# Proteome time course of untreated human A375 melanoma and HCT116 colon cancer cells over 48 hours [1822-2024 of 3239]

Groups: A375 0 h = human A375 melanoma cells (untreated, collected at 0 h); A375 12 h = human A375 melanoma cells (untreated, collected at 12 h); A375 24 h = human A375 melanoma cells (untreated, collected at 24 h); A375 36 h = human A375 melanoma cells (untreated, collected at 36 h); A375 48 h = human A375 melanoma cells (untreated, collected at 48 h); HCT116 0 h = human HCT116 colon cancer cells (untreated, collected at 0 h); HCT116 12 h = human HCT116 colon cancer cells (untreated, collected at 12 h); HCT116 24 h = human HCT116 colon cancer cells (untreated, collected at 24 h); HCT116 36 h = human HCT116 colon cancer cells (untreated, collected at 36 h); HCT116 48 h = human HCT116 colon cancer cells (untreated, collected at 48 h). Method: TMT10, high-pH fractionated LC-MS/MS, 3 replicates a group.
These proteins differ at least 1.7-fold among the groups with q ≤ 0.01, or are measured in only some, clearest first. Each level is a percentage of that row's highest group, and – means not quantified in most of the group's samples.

Gene,Name,A375 0 h,A375 12 h,A375 24 h,A375 36 h,A375 48 h,HCT116 0 h,HCT116 12 h,HCT116 24 h,HCT116 36 h,HCT116 48 h
ARL6,ADP-ribosylation factor-like protein 6,94,96,100,100,100,49,46,51,51,53
ACTR1B,Beta-centractin,67,68,87,87,100,48,48,53,57,65
BOLA2,BolA-like protein 2,96,100,91,96,63,50,54,52,48,48
HMG20A,High mobility group protein 20A,68,78,88,94,100,51,49,57,56,55
ZNF460,Zinc finger protein 460,55,61,90,95,100,36,34,72,67,55
VSNL1,Visinin-like protein 1,74,61,53,57,62,97,87,84,93,100
ENSA,Alpha-endosulfine,71,73,96,97,100,46,54,53,52,53
EPM2AIP1,EPM2A-interacting protein 1,81,87,97,100,96,61,57,51,51,51
UBXN6,UBX domain-containing protein 6,69,70,80,85,100,55,55,51,55,58
STMN1,Stathmin,57,80,41,100,45,56,33,72,40,67
GCDH,"Glutaryl-CoA dehydrogenase, mitochondrial",66,68,77,83,100,51,54,56,59,61
KIF4A,Chromosome-associated kinesin KIF4A,88,87,76,63,56,95,96,100,97,87
LANCL1,Glutathione S-transferase LANCL1,53,56,64,70,76,73,76,89,96,100
VRK2,Serine/threonine-protein kinase VRK2,74,63,58,56,50,98,100,100,99,85
ABCF2,ATP-binding cassette sub-family F member 2,79,76,69,61,52,95,82,100,83,73
DDX17,Probable ATP-dependent RNA helicase DDX17,79,90,71,100,73,56,46,60,65,71
MTG1,Mitochondrial ribosome-associated GTPase 1,100,95,90,88,83,69,59,54,58,56
VGF,Neurosecretory protein VGF,21,26,33,53,100,27,30,28,26,26
TSPAN14,Tetraspanin-14,57,68,87,94,100,69,80,77,76,69
HAX1,HCLS1-associated protein X-1,94,94,100,92,85,47,49,47,46,44
SAGE1,Sarcoma antigen 1,60,79,100,87,89,33,37,34,33,40
KAT8,Histone acetyltransferase KAT8,53,64,78,72,70,59,70,93,100,99
SPAG5,Sperm-associated antigen 5,100,88,73,62,54,80,77,73,72,63
CDPF1,Cysteine-rich DPF motif domain-containing protein 1,54,59,61,64,65,83,88,100,93,85
IL17RA,Interleukin-17 receptor A,57,52,48,51,52,99,98,95,100,100
LRRC1,Leucine-rich repeat-containing protein 1,49,54,45,49,52,94,97,83,96,100
CASP4,Caspase-4,100,97,99,96,100,55,54,48,49,50
SEC61G,Protein transport protein Sec61 subunit gamma,100,72,43,52,49,83,72,47,49,46
TRA2A,Transformer-2 protein homolog alpha,67,64,68,61,55,88,96,100,96,92
FN1,Fibronectin,82,85,74,56,72,99,100,64,54,49
KANK2,KN motif and ankyrin repeat domain-containing protein 2,100,86,89,82,74,67,48,48,53,57
PPP3R1,Calcineurin subunit B type 1,46,35,53,41,50,100,96,92,70,91
TMEM94,Transmembrane protein 94,14,15,100,52,50,11,16,18,33,54
EPB41L5,Band 4.1-like protein 5,67,54,43,42,44,98,97,88,90,100
EMC3,ER membrane protein complex subunit 3,87,98,96,94,100,63,52,49,50,44
R3HCC1,R3H and coiled-coil domain-containing protein 1,61,57,55,52,54,99,95,100,100,98
COX15,Heme A synthase COX15,64,62,59,56,55,89,100,97,98,94
NFIL3,Nuclear factor interleukin-3-regulated protein,53,54,51,51,53,86,100,92,99,97
SYNE2,Nesprin-2,58,57,56,58,63,70,65,65,75,100
USO1,General vesicular transport factor p115,57,62,70,74,84,82,87,95,97,100
APBB2,Amyloid beta precursor protein binding family B member 2,71,60,49,50,54,100,96,81,77,71
TMF1,TATA element modulatory factor,100,98,93,85,75,65,62,57,58,55
TMEM33,Transmembrane protein 33,100,85,69,69,67,67,64,55,52,47
HTT,Huntingtin,86,87,85,90,100,52,46,38,39,39
ZWINT,Outer kinetochore KNL1 complex subunit ZWINT,100,86,67,58,50,95,93,84,88,70
KIAA0930,Uncharacterized protein KIAA0930,49,54,58,54,62,79,84,96,96,100
SLC4A7,Sodium bicarbonate cotransporter 3,78,66,68,74,100,49,48,48,45,42
MRPS9,Small ribosomal subunit protein uS9m,57,56,62,60,62,82,86,100,96,96
IAH1,Isoamyl acetate-hydrolyzing esterase 1 homolog,63,67,81,84,100,52,56,59,61,66
PCDHGC3,Protocadherin gamma-C3,87,98,95,94,100,70,61,36,35,36
CDCA3,Cell division cycle-associated protein 3,100,73,63,54,49,83,79,77,75,71
AURKA,Aurora kinase A,100,82,65,56,45,83,80,70,67,61
SLC7A5,Large neutral amino acids transporter small subunit 1,85,76,69,56,42,73,100,86,75,50
NUDT5,ADP-sugar pyrophosphatase,56,60,77,77,81,73,86,98,98,100
FKBP4,Peptidyl-prolyl cis-trans isomerase FKBP4,46,48,52,51,51,78,70,100,62,81
MSH2,DNA mismatch repair protein Msh2,95,100,87,87,71,54,58,61,62,61
SENP8,Sentrin-specific protease 8,55,51,50,54,65,100,94,83,92,94
ATP9B,Probable phospholipid-transporting ATPase IIB,60,31,8,12,12,100,68,14,20,10
CDKN2AIPNL,CDKN2AIP N-terminal-like protein,32,27,64,43,50,55,69,100,97,86
SCRN3,Secernin-3,81,85,85,91,100,44,43,42,42,46
EIF3J,Eukaryotic translation initiation factor 3 subunit J,100,88,86,87,85,59,57,52,51,49
LTO1,Protein LTO1 homolog,100,76,62,50,43,95,68,60,58,52
GKAP1,G kinase-anchoring protein 1,44,47,48,46,51,75,85,80,88,100
LGALS7,Galectin-7,92,88,93,74,100,55,47,31,47,40
NIPSNAP2,Protein NipSnap homolog 2,57,61,73,77,94,71,76,82,91,100
TMEM70,"Transmembrane protein 70, mitochondrial",41,46,61,61,62,63,71,98,100,87
NOTCH1,Neurogenic locus notch homolog protein 1,70,73,66,63,55,87,98,89,94,100
MAGI1,"Membrane-associated guanylate kinase, WW and PDZ domain-containing protein 1",63,61,55,55,54,97,100,92,94,98
BACC1,BPTF-associated chromatin complex component 1,83,94,92,92,100,57,58,55,56,61
YES1,Tyrosine-protein kinase Yes,50,55,53,50,49,80,86,95,97,100
LMO7,LIM domain only protein 7,100,95,92,87,98,51,52,53,49,49
PHAX,Phosphorylated adapter RNA export protein,79,91,100,88,86,49,58,67,65,63
MCL1,Induced myeloid leukemia cell differentiation protein Mcl-1,100,72,73,65,56,59,60,35,38,36
PAN2,PAN2-PAN3 deadenylation complex catalytic subunit PAN2,87,78,84,87,100,74,49,48,51,48
POLI,DNA polymerase iota,53,51,60,65,80,85,87,91,97,100
GTF2B,Transcription initiation factor IIB,75,74,71,63,56,99,100,100,98,95
ACTN1,Alpha-actinin-1,97,100,88,92,91,58,57,57,55,56
MCM6,DNA replication licensing factor MCM6,64,68,69,63,57,84,91,100,95,95
PIK3C3,Phosphatidylinositol 3-kinase catalytic subunit type 3,78,81,92,94,100,63,55,60,63,62
IGFBP5,Insulin-like growth factor-binding protein 5,80,60,47,57,42,100,69,43,34,30
STX18,Syntaxin-18,54,54,52,51,54,98,99,100,96,89
HADHB,"Trifunctional enzyme subunit beta, mitochondrial",65,70,88,100,89,55,63,70,72,80
PTPRS,Receptor-type tyrosine-protein phosphatase S,58,56,60,71,100,55,50,46,50,49
GPR89A/GPR89B,Golgi pH regulator A,100,81,68,76,78,61,59,42,46,40
ANK3,Ankyrin-3,67,64,71,82,100,64,57,50,57,69
ALS2,Alsin,64,58,53,56,59,92,96,87,88,100
MOCS3,Adenylyltransferase and sulfurtransferase MOCS3,83,89,100,99,99,48,53,50,50,50
TAF15,TATA-binding protein-associated factor 2N,44,54,76,72,70,61,84,97,73,100
CCDC106,Coiled-coil domain-containing protein 106,94,74,100,89,90,52,48,28,32,32
EPDR1,Mammalian ependymin-related protein 1,90,86,88,94,100,61,48,57,63,63
MYEF2,Myelin expression factor 2,88,79,85,85,100,37,37,37,38,39
C2CD2,C2 domain-containing protein 2,34,30,36,36,42,96,81,95,100,100
XRCC6,X-ray repair cross-complementing protein 6,56,55,59,60,55,89,74,100,77,89
TLE5,TLE family member 5,83,90,91,93,100,58,53,53,64,66
GLO1,Lactoylglutathione lyase,50,51,51,57,62,81,84,95,98,100
BAIAP2L1,BAR/IMD domain-containing adapter protein 2-like 1,64,57,57,53,56,89,95,100,95,82
PLCD1,"1-phosphatidylinositol 4,5-bisphosphate phosphodiesterase delta-1",41,45,59,64,85,50,58,59,67,100
ALG8,"Dolichyl pyrophosphate Glc1Man9GlcNAc2 alpha-1,3-glucosyltransferase",87,84,88,87,100,56,55,55,57,51
PPAT,Amidophosphoribosyltransferase,53,54,58,58,65,93,99,97,96,100
ASB9,Ankyrin repeat and SOCS box protein 9,93,97,95,100,98,51,49,42,48,39
USP3,Ubiquitin carboxyl-terminal hydrolase 3,59,60,53,54,50,96,100,99,97,85
DUSP12,Dual specificity protein phosphatase 12,100,91,72,73,74,75,65,43,46,40
NEDD4,E3 ubiquitin-protein ligase NEDD4,100,89,91,87,87,68,63,59,57,55
GDI1,Rab GDP dissociation inhibitor alpha,66,69,85,87,100,57,62,67,68,70
SERF2,Small EDRK-rich factor 2,66,65,62,62,54,91,98,100,100,90
MND1,Meiotic nuclear division protein 1 homolog,70,59,52,50,47,100,91,94,90,84
TMEM87B,Transmembrane protein 87B,68,64,74,84,100,54,49,56,61,61
FAM83D,Protein FAM83D,86,76,65,55,50,100,99,98,95,83
AP3B2,AP-3 complex subunit beta-2,65,70,88,92,100,44,42,43,33,39
ABCC10,ATP-binding cassette sub-family C member 10,46,56,49,57,56,92,100,93,91,94
DEPDC1B,DEP domain-containing protein 1B,78,65,59,51,47,100,96,83,77,66
NUCB2,Nucleobindin-2,59,44,68,58,71,77,59,55,51,100
NOP53,Ribosome biogenesis protein NOP53,100,86,73,64,54,99,83,75,70,58
TIFA,TRAF-interacting protein with FHA domain-containing protein A,42,45,51,49,47,69,77,96,96,100
PRUNE1,Exopolyphosphatase PRUNE1,76,82,78,88,100,60,48,42,46,47
ESYT1,Extended synaptotagmin-1,83,88,100,99,96,53,56,59,62,63
ARHGAP45,Rho GTPase-activating protein 45,45,47,52,55,61,73,77,96,83,100
CCDC77,Coiled-coil domain-containing protein 77,83,93,100,91,83,46,49,59,57,59
PRMT1,Protein arginine N-methyltransferase 1,57,61,74,72,66,71,76,100,86,93
CACHD1,VWFA and cache domain-containing protein 1,55,49,46,41,48,89,100,88,82,86
KIRREL1,Kin of IRRE-like protein 1,80,91,100,91,95,55,60,61,56,62
CDCA7,Cell division cycle-associated protein 7,40,45,43,38,40,81,100,89,83,75
ABRAXAS2,BRISC complex subunit Abraxas 2,78,87,98,97,100,57,62,67,70,69
PLSCR3,Phospholipid scramblase 3,53,59,69,81,100,48,53,48,54,63
OGFOD3,2-oxoglutarate and iron-dependent oxygenase domain-containing protein 3,63,47,39,41,47,100,85,74,83,77
FAH,Fumarylacetoacetase,100,85,81,87,95,67,57,50,54,57
PAPSS1,Bifunctional 3'-phosphoadenosine 5'-phosphosulfate synthase 1,57,58,71,72,76,69,74,85,90,100
MVK,Mevalonate kinase,76,73,85,96,100,59,53,62,74,81
GTF2H5,General transcription factor IIH subunit 5,58,32,100,50,61,59,46,64,48,61
SUSD5,Sushi domain-containing protein 5,71,86,81,86,100,36,40,34,31,37
TICAM2/TMED7,TIR domain-containing adapter molecule 2,57,61,73,73,79,78,94,100,98,96
IDUA,Alpha-L-iduronidase,59,53,62,69,100,43,38,38,41,49
PDLIM2,PDZ and LIM domain protein 2,89,75,67,61,54,100,94,91,80,68
MTA1,Metastasis-associated protein MTA1,58,58,61,64,71,85,87,98,100,100
TOP2B,DNA topoisomerase 2-beta,82,82,93,94,100,57,66,65,65,62
TPM2,Tropomyosin beta chain,49,47,47,43,43,100,63,87,54,72
CMC4,Cx9C motif-containing protein 4,86,91,97,96,100,58,55,64,63,68
CCT8,T-complex protein 1 subunit theta,57,64,67,66,60,83,85,100,84,89
FAM83G,Protein FAM83G,68,48,34,32,32,100,79,68,66,53
CNST,Consortin,88,90,78,83,100,50,46,42,38,39
CCS,Copper chaperone for superoxide dismutase,88,85,85,92,100,68,58,54,60,69
PXN,Paxillin,69,72,73,100,70,50,51,52,48,44
TPM3,Tropomyosin alpha-3 chain,77,85,47,100,34,59,45,63,40,61
EPHB3,Ephrin type-B receptor 3,94,100,95,96,97,53,51,38,40,44
CCDC91,Coiled-coil domain-containing protein 91,77,77,78,85,100,55,57,53,56,59
ACVR1,Activin receptor type-1,57,59,70,69,74,74,84,94,97,100
FTSJ1,tRNA (cytidine(32)/guanosine(34)-2'-O)-methyltransferase,100,98,94,90,86,67,74,62,61,56
UBE2C,Ubiquitin-conjugating enzyme E2 C,100,87,67,65,49,78,76,71,68,55
CEP41,Centrosomal protein of 41 kDa,80,82,91,88,100,54,55,58,59,59
REXO4,RNA exonuclease 4,100,95,90,81,73,66,64,62,60,56
FBXO5,F-box only protein 5,70,59,50,47,40,100,84,89,85,77
ATP5PF,"ATP synthase peripheral stalk subunit F6, mitochondrial",73,36,61,30,34,100,65,34,32,34
SH2D3A,SH2 domain-containing protein 3A,45,44,50,41,45,95,100,93,84,85
CASP9,Caspase-9,67,62,74,86,100,48,42,54,57,58
PRKCH,Protein kinase C eta type,43,46,38,42,44,63,64,60,89,100
SH3BP4,SH3 domain-binding protein 4,94,70,55,51,47,100,86,73,71,66
BCKDHA,"2-oxoisovalerate dehydrogenase subunit alpha, mitochondrial",53,60,75,87,100,48,53,51,58,67
CTNNAL1,Alpha-catulin,82,84,68,58,52,95,100,83,76,72
CAP2,Adenylyl cyclase-associated protein 2,69,70,86,90,100,45,51,46,47,46
ZSCAN26,Zinc finger and SCAN domain-containing protein 26,47,58,54,54,52,76,83,87,98,100
KIF21B,Kinesin-like protein KIF21B,53,51,69,98,100,34,14,21,32,30
RAI1,Retinoic acid-induced protein 1,98,97,97,99,100,68,62,56,59,61
ETHE1,"Persulfide dioxygenase ETHE1, mitochondrial",100,88,72,79,89,72,44,39,44,44
PPP1R11,E3 ubiquitin-protein ligase PPP1R11,81,93,92,100,99,53,55,62,62,60
SHQ1,Protein SHQ1 homolog,100,86,71,56,51,96,96,82,77,61
PACSIN2,Protein kinase C and casein kinase substrate in neurons protein 2,56,64,74,70,72,72,78,95,87,100
ZNF264,Zinc finger protein 264,50,50,48,45,52,89,92,95,98,100
POLR3K,DNA-directed RNA polymerase III subunit RPC10,88,86,100,85,90,45,54,57,54,53
EIF4A3,Eukaryotic initiation factor 4A-III,63,67,51,53,43,94,67,100,61,73
DPCD,Protein DPCD,49,61,80,82,94,70,84,94,100,99
DHRS7B,Dehydrogenase/reductase SDR family member 7B,73,78,91,91,100,57,61,69,71,73
HIGD1A,"HIG1 domain family member 1A, mitochondrial",43,59,76,63,47,53,75,100,99,97
ORC1,Origin recognition complex subunit 1,82,77,68,58,50,97,100,94,94,77
APPBP2,Amyloid protein-binding protein 2,52,59,69,62,61,75,86,95,100,97
PCYOX1,Prenylcysteine oxidase 1,55,59,74,73,78,59,65,81,86,100
PTPN2,Tyrosine-protein phosphatase non-receptor type 2,67,64,61,60,55,95,96,100,93,86
ZMIZ2,Zinc finger MIZ domain-containing protein 2,48,55,61,56,57,68,82,98,100,97
CHPF,Chondroitin sulfate synthase 2,70,63,45,44,41,100,86,78,74,66
SH3KBP1,SH3 domain-containing kinase-binding protein 1,84,86,95,97,100,55,53,55,55,52
FAM133B,Protein FAM133B,57,62,63,61,64,93,95,100,99,95
TMTC2,Protein O-mannosyl-transferase TMTC2,92,95,100,91,95,45,55,41,42,52
CKS1B,Cyclin-dependent kinases regulatory subunit 1,54,63,71,59,46,58,71,100,92,83
STK32C,Serine/threonine-protein kinase 32C,44,51,36,41,41,100,94,79,87,80
MREG,Melanoregulin,58,50,44,45,43,98,100,95,95,90
DDX59,Probable ATP-dependent RNA helicase DDX59,98,98,100,94,96,52,51,47,46,46
GOLIM4,Golgi integral membrane protein 4,80,86,100,93,98,47,51,52,54,55
TIMP1,Metalloproteinase inhibitor 1,100,96,90,92,81,54,53,47,46,45
AUH,"Methylglutaconyl-CoA hydratase, mitochondrial",39,42,37,44,48,75,81,80,86,100
AHCY,Adenosylhomocysteinase,56,60,58,57,56,90,93,100,87,95
TERF2,Telomeric repeat-binding factor 2,56,58,60,59,62,79,83,87,93,100
CCND1,G1/S-specific cyclin-D1,76,64,61,55,47,100,87,77,78,75
FYN,Tyrosine-protein kinase Fyn,76,91,98,100,90,49,35,45,45,48
DKK1,Dickkopf-related protein 1,73,58,47,41,37,100,80,67,59,53
UPP1,Uridine phosphorylase 1,100,93,93,87,86,77,75,71,61,46
NAGK,N-acetyl-D-glucosamine kinase,100,98,96,93,87,67,62,58,59,59
TXNL4B,Thioredoxin-like protein 4B,100,95,85,76,69,60,58,55,54,49
ZNHIT3,Zinc finger HIT domain-containing protein 3,98,90,74,63,56,100,97,95,88,76
H1-2,Histone H1.2,44,56,43,64,40,73,35,100,33,78
ZDHHC13,Palmitoyltransferase ZDHHC13,47,46,56,54,58,78,76,85,93,100
CAB39L,Calcium-binding protein 39-like,46,46,55,63,74,62,65,90,98,100
CEP85L,Centrosomal protein of 85 kDa-like,78,83,93,96,100,44,56,44,47,49
DYNLT3,Dynein light chain Tctex-type 3,59,64,91,94,100,44,45,51,55,58
HAUS3,HAUS augmin-like complex subunit 3,57,60,66,61,61,84,86,99,100,94